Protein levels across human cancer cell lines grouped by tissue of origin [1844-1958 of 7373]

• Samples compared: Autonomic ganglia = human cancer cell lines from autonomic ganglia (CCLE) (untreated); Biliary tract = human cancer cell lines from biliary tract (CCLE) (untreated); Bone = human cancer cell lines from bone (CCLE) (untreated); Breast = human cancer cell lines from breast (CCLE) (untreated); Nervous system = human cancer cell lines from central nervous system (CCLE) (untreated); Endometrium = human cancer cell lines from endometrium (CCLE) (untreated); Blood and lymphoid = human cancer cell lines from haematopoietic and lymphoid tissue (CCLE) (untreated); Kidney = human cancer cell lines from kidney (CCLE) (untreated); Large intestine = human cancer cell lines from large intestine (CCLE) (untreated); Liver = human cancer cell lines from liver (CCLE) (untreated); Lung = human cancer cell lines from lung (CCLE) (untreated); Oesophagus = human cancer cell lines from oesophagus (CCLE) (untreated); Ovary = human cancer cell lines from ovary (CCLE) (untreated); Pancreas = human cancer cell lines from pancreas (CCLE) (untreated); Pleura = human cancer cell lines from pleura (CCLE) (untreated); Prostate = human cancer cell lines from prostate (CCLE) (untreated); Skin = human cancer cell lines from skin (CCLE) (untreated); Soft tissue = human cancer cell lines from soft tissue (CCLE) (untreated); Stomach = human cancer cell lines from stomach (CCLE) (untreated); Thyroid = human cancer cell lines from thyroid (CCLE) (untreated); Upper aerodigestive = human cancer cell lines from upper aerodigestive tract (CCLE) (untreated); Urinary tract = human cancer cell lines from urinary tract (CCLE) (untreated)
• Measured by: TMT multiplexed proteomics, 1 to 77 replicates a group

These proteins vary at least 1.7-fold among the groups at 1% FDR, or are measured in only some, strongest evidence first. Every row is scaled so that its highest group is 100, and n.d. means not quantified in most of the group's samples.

| Gene | Protein name | Autonomic ganglia | Biliary tract | Bone | Breast | Nervous system | Endometrium | Blood and lymphoid | Kidney | Large intestine | Liver | Lung | Oesophagus | Ovary | Pancreas | Pleura | Prostate | Skin | Soft tissue | Stomach | Thyroid | Upper aerodigestive | Urinary tract |
| --- | --- | --- | --- | --- | --- | --- | --- | --- | --- | --- | --- | --- | --- | --- | --- | --- | --- | --- | --- | --- | --- | --- | --- |
| ADA | Adenosine deaminase | 26 | 50 | 25 | 25 | 21 | 29 | 100 | 65 | 25 | 41 | 31 | 23 | 25 | 36 | 27 | 30 | 42 | 40 | 31 | 26 | 29 | 21 |
| SUSD2 | Sushi domain-containing protein 2 | n.d. | 31 | 26 | 74 | 19 | 25 | 13 | 15 | 19 | 27 | 20 | 23 | 60 | 29 | 19 | 100 | 15 | 25 | 17 | 22 | 33 | 20 |
| WWC1 | Protein KIBRA | n.d. | n.d. | 15 | 22 | 14 | 18 | 11 | 56 | 24 | 24 | 22 | n.d. | 27 | 29 | 100 | 69 | 13 | 17 | 21 | 17 | 18 | n.d. |
| PKD2 | Polycystin-2 | n.d. | 60 | 49 | 48 | 61 | 57 | 28 | 90 | 36 | 55 | 51 | 54 | 53 | 57 | 100 | 51 | 71 | 98 | 47 | 79 | 48 | 79 |
| CHAF1A | Chromatin assembly factor 1 subunit A | 73 | 34 | 100 | 49 | 39 | 80 | 91 | 37 | 51 | 47 | 46 | 90 | 51 | 44 | 26 | 66 | 50 | 55 | 39 | 27 | 64 | 76 |
| ODR4 | Protein odr-4 homolog | 58 | 100 | 55 | 58 | 75 | 60 | 31 | 66 | 55 | 60 | 59 | 66 | 71 | 65 | 41 | 52 | 59 | 66 | 64 | 73 | 83 | 50 |
| DNAAF2 | Protein kintoun | 45 | 16 | 40 | 46 | 25 | 47 | 100 | 27 | 49 | 41 | 57 | 49 | 40 | 32 | 42 | 71 | 45 | 46 | 48 | 34 | 31 | 46 |
| TMEM65 | Transmembrane protein 65 | 100 | 72 | 62 | 40 | 41 | 41 | 16 | 30 | 20 | 40 | 33 | 32 | 33 | 28 | 45 | 38 | 35 | 23 | 36 | 85 | 33 | 21 |
| STX5 | Syntaxin-5 | 36 | 40 | 42 | 60 | 52 | 46 | 32 | 46 | 44 | 60 | 48 | 56 | 65 | 57 | 74 | 56 | 39 | 51 | 45 | 100 | 85 | 44 |
| BCL2L15 | Bcl-2-like protein 15 | 16 | 19 | 7 | 9 | 7 | 15 | 9 | n.d. | 100 | n.d. | 9 | 7 | 7 | 39 | n.d. | 10 | n.d. | 6 | 37 | 5 | n.d. | n.d. |
| N4BP2 | NEDD4-binding protein 2 | 40 | 24 | 97 | 45 | 30 | 48 | 100 | 37 | 42 | 66 | 54 | 49 | 47 | 43 | 36 | 50 | 36 | 68 | 47 | 35 | 37 | 41 |
| CES2 | Cocaine esterase | 20 | n.d. | 33 | 28 | 32 | 28 | 21 | 100 | 32 | 29 | 27 | 38 | 31 | 41 | 35 | 24 | 26 | 29 | 44 | 35 | 55 | 32 |
| LAGE3 | EKC/KEOPS complex subunit LAGE3 | 46 | 60 | 83 | 56 | 33 | 37 | 100 | 34 | 58 | 50 | 68 | 43 | 52 | 54 | 54 | 43 | 58 | 50 | 56 | 61 | 36 | 47 |
| NEU1 | Sialidase-1 | 45 | 71 | 45 | 47 | 73 | 73 | 23 | 59 | 48 | 100 | 46 | 45 | 36 | 41 | 26 | 48 | 63 | 56 | 28 | 36 | 53 | 79 |
| RCOR2 | REST corepressor 2 | 80 | 24 | 53 | 28 | 26 | 55 | 23 | 16 | 23 | 45 | 36 | 36 | 33 | 32 | 27 | 53 | 21 | 100 | 22 | 33 | 36 | 24 |
| GRPEL2 | GrpE protein homolog 2, mitochondrial | 100 | 50 | 55 | 37 | 32 | 86 | 26 | 26 | 38 | 40 | 48 | 88 | 63 | 41 | 46 | 90 | 36 | 38 | 37 | 41 | 45 | 63 |
| UTRN | Utrophin | 20 | 95 | 74 | 57 | 79 | 86 | 27 | 86 | 34 | 86 | 61 | 56 | 66 | 55 | 69 | 100 | 70 | 55 | 53 | 76 | 39 | 57 |
| MCRIP2 | MAPK regulated corepressor interacting protein 2 | 50 | 17 | 34 | 52 | 28 | 55 | 100 | 62 | 59 | 51 | 48 | 45 | 44 | 41 | 33 | 92 | 55 | 75 | 72 | 18 | 48 | 50 |
| NPEPL1 | Probable aminopeptidase NPEPL1 | 95 | 60 | 19 | 38 | 40 | 24 | 30 | 100 | 43 | 24 | 33 | 32 | 51 | 51 | 56 | 39 | 29 | 10 | 40 | 15 | 27 | 33 |
| CTNND2 | Catenin delta-2 | 29 | n.d. | 68 | 63 | 51 | 99 | 23 | 53 | 64 | 67 | 47 | 65 | 64 | 68 | 40 | 100 | 39 | 50 | 46 | 40 | 58 | 46 |
| SNCG | Gamma-synuclein | 95 | 47 | 17 | 32 | 12 | 21 | 15 | 18 | 24 | 21 | 18 | 98 | 31 | 83 | 15 | 28 | 13 | 13 | 12 | 31 | 100 | 34 |
| SF3A2 | Splicing factor 3A subunit 2 | 99 | 54 | 73 | 57 | 40 | 66 | 100 | 42 | 55 | 61 | 60 | 66 | 59 | 59 | 40 | 64 | 53 | 66 | 55 | 32 | 74 | 70 |
| PIGU | GPI-anchor transamidase component PIGU | 42 | 98 | 46 | 62 | 75 | 52 | 30 | 62 | 51 | 58 | 57 | 54 | 70 | 70 | 74 | 48 | 61 | 66 | 56 | 100 | 74 | 81 |
| ST6GAL1 | Beta-galactoside alpha-2,6-sialyltransferase 1 | n.d. | n.d. | 9 | 16 | n.d. | 17 | 39 | 13 | 21 | 100 | 18 | 15 | 22 | 16 | 4 | 18 | 33 | 14 | 10 | 8 | 14 | 14 |
| ACOT7 | Cytosolic acyl coenzyme A thioester hydrolase | 22 | 23 | 35 | 37 | 57 | 42 | 35 | 37 | 33 | 26 | 39 | 29 | 42 | 31 | 41 | 25 | 79 | 55 | 25 | 100 | 33 | 40 |
| MUC1 | Mucin-1 | n.d. | 19 | 15 | 78 | 22 | 25 | 18 | 19 | 21 | 17 | 28 | 23 | 75 | 49 | 13 | 21 | 14 | 14 | 58 | 12 | 100 | 20 |
| ZNF76 | Zinc finger protein 76 | n.d. | n.d. | 33 | n.d. | n.d. | 41 | 100 | n.d. | n.d. | n.d. | n.d. | n.d. | n.d. | 50 | n.d. | 42 | n.d. | 50 | n.d. | 12 | 29 | n.d. |
| LSM14A | Protein LSM14 homolog A | 53 | 45 | 57 | 54 | 37 | 59 | 100 | 53 | 59 | 48 | 45 | 55 | 49 | 48 | 31 | 56 | 44 | 47 | 62 | 31 | 36 | 37 |
| MOSPD2 | Motile sperm domain-containing protein 2 | 31 | 40 | 45 | 49 | 98 | 68 | 38 | 59 | 51 | 58 | 60 | 44 | 52 | 62 | 53 | 41 | 100 | 39 | 48 | 80 | 63 | 58 |
| BTF3 | Transcription factor BTF3 | 71 | 37 | 45 | 42 | 41 | 31 | 100 | 52 | 60 | 43 | 44 | 42 | 35 | 40 | 53 | 38 | 57 | 48 | 51 | 37 | 35 | 37 |
| FADS3 | Fatty acid desaturase 3 | n.d. | n.d. | 29 | 17 | 28 | 21 | 12 | 27 | 14 | 26 | 16 | 23 | 30 | 19 | 100 | 17 | 20 | 29 | 23 | 38 | 43 | 15 |
| CUEDC2 | CUE domain-containing protein 2 | 44 | 20 | 35 | 37 | 39 | 52 | 100 | 50 | 44 | 32 | 48 | 33 | 30 | 31 | 36 | 48 | 37 | 73 | 47 | 17 | 28 | 38 |
| SNX4 | Sorting nexin-4 | 66 | 99 | 63 | 73 | 100 | 76 | 42 | 82 | 79 | 81 | 64 | 55 | 79 | 69 | 74 | 60 | 88 | 61 | 78 | 92 | 51 | 79 |
| TLCD3A | TLC domain-containing protein 3A | n.d. | 79 | 34 | 30 | 59 | 40 | 17 | 43 | 43 | 44 | 35 | 38 | 35 | 34 | n.d. | 31 | 40 | 67 | 49 | 100 | 85 | 34 |
| CNNM2 | Metal transporter CNNM2 | 42 | 100 | 60 | 76 | 48 | 97 | 28 | 53 | 72 | 57 | 59 | 68 | 56 | 78 | 40 | 63 | 41 | 79 | 75 | 64 | 86 | 58 |
| SYTL2 | Synaptotagmin-like protein 2 | n.d. | 100 | 13 | 15 | 27 | 12 | 8 | 16 | 28 | 13 | 16 | 9 | 17 | 27 | 18 | 54 | 20 | 30 | 25 | 11 | 11 | 14 |
| PCYOX1 | Prenylcysteine oxidase 1 | 72 | 79 | 74 | 73 | 86 | 85 | 34 | 72 | 73 | 100 | 68 | 67 | 83 | 68 | 98 | 54 | 60 | 80 | 72 | 76 | 78 | 59 |
| HOXD9 | Homeobox protein Hox-D9 | 40 | 11 | 45 | 20 | 35 | 57 | 19 | 28 | 54 | 19 | 34 | 27 | 39 | 58 | 100 | 31 | 39 | 59 | 33 | 14 | 24 | 35 |
| AAMDC | Mth938 domain-containing protein | 42 | 43 | 34 | 52 | 32 | 35 | 100 | 50 | 46 | 40 | 47 | 23 | 52 | 47 | 41 | 53 | 45 | 43 | 39 | 37 | 26 | 39 |
| MYH11 | Myosin-11 | 13 | 54 | 15 | 33 | 54 | 25 | 24 | 100 | 32 | 44 | 30 | 28 | 37 | 32 | 70 | 26 | 30 | 27 | 36 | 81 | 33 | 34 |
| ASL | Argininosuccinate lyase | 38 | 100 | 16 | 48 | 58 | 28 | 33 | 84 | 64 | 69 | 35 | 27 | 37 | 50 | 42 | 33 | 31 | 32 | 68 | 53 | 24 | 30 |
| HOXB13 | Homeobox protein Hox-B13 | n.d. | n.d. | n.d. | n.d. | n.d. | n.d. | n.d. | n.d. | n.d. | n.d. | n.d. | n.d. | n.d. | n.d. | n.d. | 100 | n.d. | n.d. | n.d. | 3 | n.d. | n.d. |
| RAB5IF | GEL complex subunit OPTI | 57 | 80 | 39 | 58 | 80 | 45 | 28 | 68 | 45 | 100 | 60 | 59 | 55 | 62 | 74 | 61 | 53 | 42 | 44 | 60 | 83 | 78 |
| CYB5A | Cytochrome b5 | 55 | 97 | 77 | 43 | 24 | 65 | 19 | 35 | 42 | 41 | 34 | 35 | 35 | 25 | 17 | 100 | 21 | 16 | 38 | 16 | 33 | 39 |
| UBE2T | Ubiquitin-conjugating enzyme E2 T | 70 | 29 | 47 | 43 | 29 | 44 | 100 | 25 | 36 | 46 | 42 | 35 | 27 | 40 | 17 | 53 | 50 | 47 | 29 | 21 | 21 | 33 |
| PARP1 | Poly [ADP-ribose] polymerase 1 | 49 | 99 | 55 | 55 | 43 | 56 | 100 | 47 | 53 | 59 | 54 | 49 | 56 | 43 | 37 | 73 | 58 | 53 | 51 | 36 | 51 | 54 |
| SCD | Stearoyl-CoA desaturase | n.d. | 51 | 25 | 42 | 59 | 34 | 19 | 30 | 20 | 44 | 33 | 33 | 31 | 39 | 33 | 26 | 43 | 48 | 30 | 11 | 100 | 42 |
| TBRG4 | FAST kinase domain-containing protein 4 | 40 | 100 | 25 | 30 | 35 | 31 | 21 | 29 | 34 | 36 | 33 | 38 | 32 | 33 | 30 | 24 | 38 | 31 | 34 | 30 | 45 | 23 |
| SPTBN1 | Spectrin beta chain, non-erythrocytic 1 | 22 | 100 | 24 | 23 | 33 | 32 | 19 | 48 | 39 | 45 | 33 | 29 | 34 | 38 | 23 | 22 | 29 | 28 | 41 | 40 | 30 | 35 |
| HPF1 | Histone PARylation factor 1 | 100 | 28 | 60 | 49 | 28 | 48 | 75 | 37 | 50 | 39 | 46 | 33 | 45 | 29 | 42 | 44 | 46 | 47 | 42 | 44 | 19 | 40 |
| AARSD1 | Alanyl-tRNA editing protein Aarsd1 | 82 | 34 | 47 | 44 | 43 | 39 | 100 | 53 | 51 | 61 | 52 | 40 | 42 | 43 | 56 | 52 | 59 | 60 | 44 | 43 | 34 | 44 |
| HIRIP3 | HIRA-interacting protein 3 | 46 | 38 | 44 | 48 | 38 | 40 | 100 | 42 | 52 | 40 | 50 | 50 | 44 | 43 | 35 | 78 | 46 | 30 | 44 | 38 | 33 | 53 |
| OXSR1 | Serine/threonine-protein kinase OSR1 | 42 | 42 | 42 | 65 | 59 | 44 | 100 | 56 | 65 | 52 | 57 | 41 | 50 | 44 | 85 | 57 | 74 | 64 | 77 | 72 | 34 | 67 |
| MYADM | Myeloid-associated differentiation marker | n.d. | 17 | 12 | 14 | 18 | 15 | 9 | 17 | 10 | 18 | 14 | 12 | 19 | 23 | 47 | 11 | 9 | 16 | 17 | 100 | 10 | 7 |
| MAGEA10 | Melanoma-associated antigen 10 | 19 | n.d. | 21 | 22 | 33 | n.d. | 24 | 25 | 20 | 21 | 31 | 32 | 25 | 20 | n.d. | 100 | 73 | 21 | 31 | 4 | 28 | 99 |
| IQGAP1 | Ras GTPase-activating-like protein IQGAP1 | 19 | 43 | 20 | 48 | 61 | 28 | 28 | 80 | 47 | 28 | 40 | 45 | 36 | 47 | 60 | 22 | 42 | 37 | 52 | 100 | 46 | 45 |
| ALDH3A1 | Aldehyde dehydrogenase, dimeric NADP-preferring | 10 | 10 | 12 | 12 | 15 | 11 | 13 | 12 | 24 | 15 | 14 | 100 | 14 | 17 | 9 | 10 | 12 | 8 | 30 | 18 | 21 | 12 |
| SCFD1 | Sec1 family domain-containing protein 1 | 31 | 62 | 61 | 68 | 49 | 54 | 36 | 38 | 51 | 67 | 60 | 63 | 72 | 63 | 69 | 64 | 44 | 64 | 52 | 100 | 78 | 44 |
| DESI1 | Desumoylating isopeptidase 1 | 45 | 20 | 56 | 49 | 43 | 49 | 100 | 54 | 59 | 58 | 47 | 46 | 42 | 37 | 44 | 68 | 72 | 40 | 44 | 41 | 53 | 41 |
| PASK | PAS domain-containing serine/threonine-protein kinase | 39 | 25 | 74 | 53 | 38 | 40 | 100 | 51 | 51 | 47 | 53 | 49 | 44 | 31 | 38 | 43 | 51 | 53 | 42 | 31 | 41 | 49 |
| CFH | Complement factor H | 19 | 45 | 24 | 12 | 27 | 12 | 20 | 34 | 11 | n.d. | 20 | 20 | 22 | 77 | 19 | n.d. | n.d. | 100 | 13 | 7 | 25 | 21 |
| ARMC6 | Armadillo repeat-containing protein 6 | 54 | 42 | 45 | 51 | 34 | 44 | 100 | 40 | 48 | 48 | 43 | 41 | 41 | 42 | 49 | 48 | 61 | 49 | 35 | 52 | 32 | 40 |
| HSDL2 | Hydroxysteroid dehydrogenase-like protein 2 | 61 | 86 | 59 | 68 | 58 | 100 | 33 | 60 | 68 | 98 | 58 | 65 | 62 | 71 | 84 | 90 | 45 | 80 | 56 | 78 | 54 | 73 |
| CPNE5 | Copine-5 | 100 | 33 | 38 | 34 | 41 | 57 | 39 | 93 | 18 | 77 | 60 | 66 | 47 | 73 | 55 | 44 | 56 | 34 | 26 | 28 | 57 | 40 |
| FUT4 | Alpha-(1,3)-fucosyltransferase 4 | n.d. | n.d. | n.d. | n.d. | n.d. | n.d. | n.d. | n.d. | 100 | n.d. | n.d. | n.d. | n.d. | n.d. | n.d. | 11 | n.d. | 11 | n.d. | n.d. | n.d. | n.d. |
| METTL26 | Methyltransferase-like 26 | 57 | 37 | 31 | 50 | 33 | 40 | 100 | 59 | 65 | 33 | 38 | 35 | 40 | 37 | 59 | 67 | 46 | 35 | 46 | 49 | 36 | 48 |
| CPLX2 | Complexin-2 | 13 | n.d. | n.d. | 8 | n.d. | n.d. | n.d. | 7 | 19 | 16 | 14 | 13 | n.d. | 11 | 8 | 100 | n.d. | 8 | 11 | 6 | n.d. | 3 |
| EXTL2 | Exostosin-like 2 | 100 | 35 | 56 | 21 | 35 | 29 | 14 | 14 | 21 | 29 | 26 | 16 | 27 | 21 | 22 | 21 | 27 | 55 | 16 | 18 | 18 | 33 |
| PLEKHA7 | Pleckstrin homology domain-containing family A member 7 | 15 | 73 | 49 | 61 | 29 | 73 | 27 | 68 | 83 | 78 | 50 | 71 | 100 | 89 | 40 | 95 | 29 | 28 | 62 | 30 | 40 | 91 |
| SH3KBP1 |  | n.d. | n.d. | 31 | 28 | 29 | 25 | 100 | 37 | n.d. | n.d. | 32 | 30 | 28 | 26 | 63 | 31 | 67 | 29 | 38 | 23 | 26 | 32 |
| DR1 | Protein Dr1 | 49 | 23 | 53 | 42 | 32 | 52 | 100 | 40 | 50 | 38 | 44 | 50 | 46 | 47 | 36 | 63 | 48 | 39 | 53 | 39 | 44 | 52 |
| CTHRC1 | Collagen triple helix repeat-containing protein 1 | 16 | 6 | 10 | 12 | 8 | 10 | 11 | 8 | 7 | 14 | 14 | 11 | 14 | 9 | 21 | 11 | 46 | 8 | 8 | 100 | 14 | 12 |
| NUCB1 | Nucleobindin-1 | 82 | 39 | 70 | 54 | 55 | 83 | 25 | 40 | 33 | 56 | 53 | 63 | 57 | 67 | 60 | 100 | 57 | 73 | 43 | 45 | 71 | 84 |
| RABGAP1L | Rab GTPase-activating protein 1-like | 43 | 53 | 50 | 60 | 43 | 38 | 100 | 48 | 56 | 48 | 51 | 41 | 49 | 44 | 30 | 33 | 57 | 51 | 65 | 45 | 50 | 46 |
| ILK | Scaffold protein ILK | 38 | 22 | 32 | 34 | 66 | 38 | 43 | 75 | 40 | 45 | 35 | 26 | 40 | 33 | 76 | 27 | 50 | 56 | 38 | 100 | 29 | 32 |
| KBTBD11 | Kelch repeat and BTB domain-containing protein 11 | 32 | 24 | 100 | 17 | 14 | 21 | 31 | 88 | 46 | 23 | 24 | 19 | 26 | 24 | 17 | 32 | 24 | 17 | 49 | 14 | 14 | 22 |
| ROR1 | Inactive tyrosine-protein kinase transmembrane receptor ROR1 | 18 | 100 | 44 | 18 | 16 | 33 | 7 | 36 | 14 | 22 | 20 | 11 | 20 | 27 | 19 | 30 | 16 | 7 | 36 | 20 | 16 | 34 |
| HAUS6 | HAUS augmin-like complex subunit 6 | 48 | 34 | 45 | 51 | 60 | 54 | 100 | 82 | 56 | 53 | 49 | 49 | 47 | 48 | 59 | 51 | 56 | 51 | 63 | 48 | 47 | 64 |
| CIB1 | Calcium and integrin-binding protein 1 | 47 | 32 | 27 | 58 | 27 | 47 | 56 | 34 | 88 | 40 | 41 | 56 | 35 | 100 | 19 | 89 | 36 | 29 | 96 | 25 | 70 | 59 |
| PDCD5 | Programmed cell death protein 5 | 40 | 29 | 69 | 44 | 35 | 42 | 100 | 51 | 43 | 41 | 45 | 32 | 42 | 32 | 35 | 37 | 41 | 41 | 42 | 44 | 26 | 42 |
| PLAAT3 | Phospholipase A and acyltransferase 3 | 48 | 7 | 8 | 29 | 49 | 19 | 12 | 52 | 28 | 36 | 29 | 41 | 27 | 47 | 100 | 36 | 20 | 18 | 69 | 41 | 21 | 38 |
| CKB | Creatine kinase B-type | 14 | 7 | 23 | 9 | 8 | 8 | 6 | 4 | 7 | 8 | 8 | 10 | 7 | 5 | 9 | 100 | 4 | 9 | 5 | 10 | 6 | 5 |
| GALNT6 | Polypeptide N-acetylgalactosaminyltransferase 6 | n.d. | 9 | 28 | 100 | 14 | 57 | 41 | 25 | 80 | 31 | 47 | 44 | 33 | 38 | n.d. | 14 | 19 | 11 | 43 | 35 | 69 | 62 |
| ATL1 | Atlastin-1 | 30 | 31 | 75 | 27 | 100 | 31 | 17 | 27 | 29 | 20 | 38 | 24 | 20 | 27 | 51 | 51 | 24 | 22 | 30 | 21 | 42 | 23 |
| PIGT | GPI-anchor transamidase component PIGT | 34 | 60 | 41 | 55 | 84 | 46 | 30 | 65 | 44 | 55 | 52 | 52 | 55 | 56 | 56 | 39 | 56 | 58 | 48 | 100 | 65 | 61 |
| SUB1 | Activated RNA polymerase II transcriptional coactivator p15 | 46 | 47 | 31 | 55 | 43 | 31 | 100 | 56 | 52 | 50 | 55 | 41 | 46 | 39 | 50 | 63 | 40 | 40 | 45 | 47 | 32 | 42 |
| GRIPAP1 | GRIP1-associated protein 1 | 60 | 29 | 49 | 58 | 50 | 44 | 100 | 48 | 65 | 58 | 59 | 56 | 51 | 54 | 41 | 72 | 59 | 44 | 58 | 64 | 40 | 56 |
| TPI1 | Triosephosphate isomerase | 45 | 24 | 35 | 49 | 47 | 35 | 100 | 60 | 57 | 42 | 48 | 35 | 42 | 40 | 37 | 59 | 49 | 36 | 60 | 32 | 31 | 40 |
| SIPA1L3 | Signal-induced proliferation-associated 1-like protein 3 | 37 | 70 | 32 | 61 | 49 | 75 | 29 | 77 | 58 | 49 | 54 | 69 | 72 | 69 | 92 | 55 | 35 | 39 | 61 | 100 | 54 | 55 |
| RBP1 | Retinol-binding protein 1 | 100 | 6 | 46 | 11 | 21 | 43 | 7 | 8 | 9 | 10 | 9 | 10 | 15 | 21 | 9 | 7 | 8 | 6 | 7 | 18 | 17 | 8 |
| AP2S1 | AP-2 complex subunit sigma | 39 | 80 | 35 | 57 | 69 | 51 | 32 | 65 | 42 | 53 | 47 | 44 | 54 | 56 | 91 | 43 | 49 | 61 | 49 | 100 | 49 | 50 |
| ATM | Serine-protein kinase ATM | 27 | 53 | 30 | 39 | 53 | 28 | 56 | 60 | 44 | 55 | 56 | 31 | 55 | 54 | 68 | 47 | 83 | 68 | 54 | 100 | 46 | 50 |
| DHRS9 | Dehydrogenase/reductase SDR family member 9 | n.d. | n.d. | 7 | 9 | 10 | 6 | 10 | n.d. | 8 | n.d. | 9 | 11 | 9 | 77 | 10 | n.d. | n.d. | 9 | 17 | 13 | 100 | 26 |
| RCOR1 | REST corepressor 1 | 51 | 62 | 100 | 59 | 34 | 63 | 50 | 32 | 45 | 53 | 54 | 69 | 56 | 54 | 35 | 59 | 39 | 54 | 52 | 45 | 67 | 64 |
| SLC25A13 | Electrogenic aspartate/glutamate antiporter SLC25A13, mitochondrial | 44 | 100 | 27 | 43 | 69 | 53 | 29 | 63 | 47 | 79 | 55 | 47 | 61 | 53 | 33 | 56 | 74 | 59 | 61 | 46 | 61 | 47 |
| PRXL2A | Peroxiredoxin-like 2A | 64 | 100 | 36 | 26 | 13 | 18 | 15 | 15 | 17 | 36 | 18 | 17 | 25 | 26 | 16 | 18 | 19 | 10 | 9 | 23 | 31 | 14 |
| SLC26A2 | Sulfate transporter | 18 | 86 | 32 | 27 | 32 | 77 | 17 | 32 | 19 | 27 | 30 | 31 | 100 | 24 | 28 | 35 | 99 | 27 | 24 | 30 | 37 | 33 |
| RBM33 | RNA-binding protein 33 | 73 | 58 | 80 | 62 | 44 | 68 | 100 | 61 | 75 | 62 | 67 | 62 | 68 | 71 | 43 | 68 | 67 | 63 | 74 | 34 | 68 | 65 |
| LIN28B | Protein lin-28 homolog B | 5 | n.d. | 56 | 5 | 5 | 7 | 23 | 5 | 6 | 100 | 6 | 22 | 8 | 8 | 13 | 5 | 9 | 14 | 5 | 3 | 8 | 7 |
| ACSS3 | Acyl-CoA synthetase short-chain family member 3, mitochondrial | 45 | 8 | 72 | 30 | 100 | 20 | 19 | 14 | 17 | 99 | 18 | 18 | 23 | 18 | 45 | n.d. | 26 | 19 | 20 | 59 | 14 | 29 |
| ASDURF | ASNSD1 upstream open reading frame protein | 56 | 35 | 37 | 51 | 42 | 47 | 100 | 56 | 65 | 45 | 50 | 44 | 49 | 57 | 49 | 54 | 56 | 55 | 77 | 29 | 38 | 39 |
| ACOT9 | Acyl-coenzyme A thioesterase 9, mitochondrial | 34 | 47 | 44 | 36 | 53 | 47 | 22 | 44 | 47 | 45 | 48 | 36 | 50 | 53 | 100 | 29 | 43 | 60 | 49 | 92 | 53 | 46 |
| SLC33A1 | Acetyl-coenzyme A transporter 1 | 41 | 82 | 61 | 60 | 71 | 68 | 32 | 68 | 57 | 68 | 56 | 67 | 62 | 75 | 53 | 63 | 64 | 56 | 60 | 95 | 100 | 60 |
| CUL4B | Cullin-4B | 24 | 47 | 34 | 47 | 70 | 38 | 29 | 53 | 43 | 36 | 47 | 35 | 47 | 46 | 89 | 32 | 44 | 40 | 52 | 100 | 47 | 49 |
| MAP7D1 | MAP7 domain-containing protein 1 | 92 | 42 | 73 | 48 | 79 | 30 | 67 | 88 | 33 | 34 | 59 | 47 | 58 | 52 | 100 | 43 | 69 | 78 | 49 | 76 | 64 | 80 |
| SULT2B1 | Sulfotransferase 2B1 | n.d. | n.d. | n.d. | 100 | n.d. | n.d. | n.d. | 29 | 49 | n.d. | 28 | 42 | n.d. | 29 | 5 | 34 | n.d. | n.d. | 35 | 35 | n.d. | 31 |
| RREB1 | Ras-responsive element-binding protein 1 | 79 | 37 | 100 | 59 | 27 | 67 | 74 | 39 | 64 | 66 | 53 | 71 | 58 | 58 | 29 | 68 | 47 | 38 | 68 | 31 | 74 | 56 |
| PTRHD1 | Putative peptidyl-tRNA hydrolase PTRHD1 | 55 | 39 | 58 | 48 | 36 | 42 | 100 | 42 | 53 | 51 | 63 | 37 | 39 | 52 | 39 | 86 | 52 | 59 | 54 | 35 | 32 | 36 |
| SLC39A14 | Metal cation symporter ZIP14 | 61 | n.d. | 67 | 33 | 90 | 82 | 28 | 39 | 42 | 100 | 45 | 52 | 58 | 45 | 61 | 44 | 54 | 70 | 61 | 30 | 44 | 42 |
| MTTP | Microsomal triglyceride transfer protein large subunit | n.d. | n.d. | n.d. | n.d. | n.d. | n.d. | n.d. | n.d. | n.d. | 100 | n.d. | n.d. | n.d. | n.d. | 7 | n.d. | n.d. | n.d. | 7 | n.d. | n.d. | n.d. |
| DCXR | L-xylulose reductase | 30 | 46 | 29 | 33 | 22 | 26 | 38 | 13 | 34 | 33 | 22 | 30 | 22 | 26 | 22 | 100 | 20 | 21 | 29 | 18 | 28 | 19 |
| GYPC | Glycophorin-C | n.d. | n.d. | n.d. | n.d. | n.d. | n.d. | n.d. | n.d. | n.d. | n.d. | 4 | n.d. | n.d. | n.d. | n.d. | n.d. | 100 | n.d. | n.d. | 32 | n.d. | n.d. |
| SRSF1 | Serine/arginine-rich splicing factor 1 | 67 | 39 | 71 | 52 | 35 | 59 | 100 | 37 | 51 | 46 | 56 | 56 | 54 | 53 | 33 | 64 | 45 | 51 | 49 | 30 | 57 | 55 |
| RDH10 | Retinol dehydrogenase 10 | 12 | 23 | 12 | 19 | 21 | 15 | 12 | 31 | 23 | 27 | 23 | 22 | 21 | 23 | 39 | 20 | 10 | 16 | 21 | 100 | 28 | 23 |
| COPS7A | COP9 signalosome complex subunit 7a | 41 | 55 | 59 | 56 | 74 | 58 | 31 | 60 | 44 | 48 | 55 | 59 | 53 | 51 | 100 | 48 | 58 | 47 | 46 | 99 | 54 | 61 |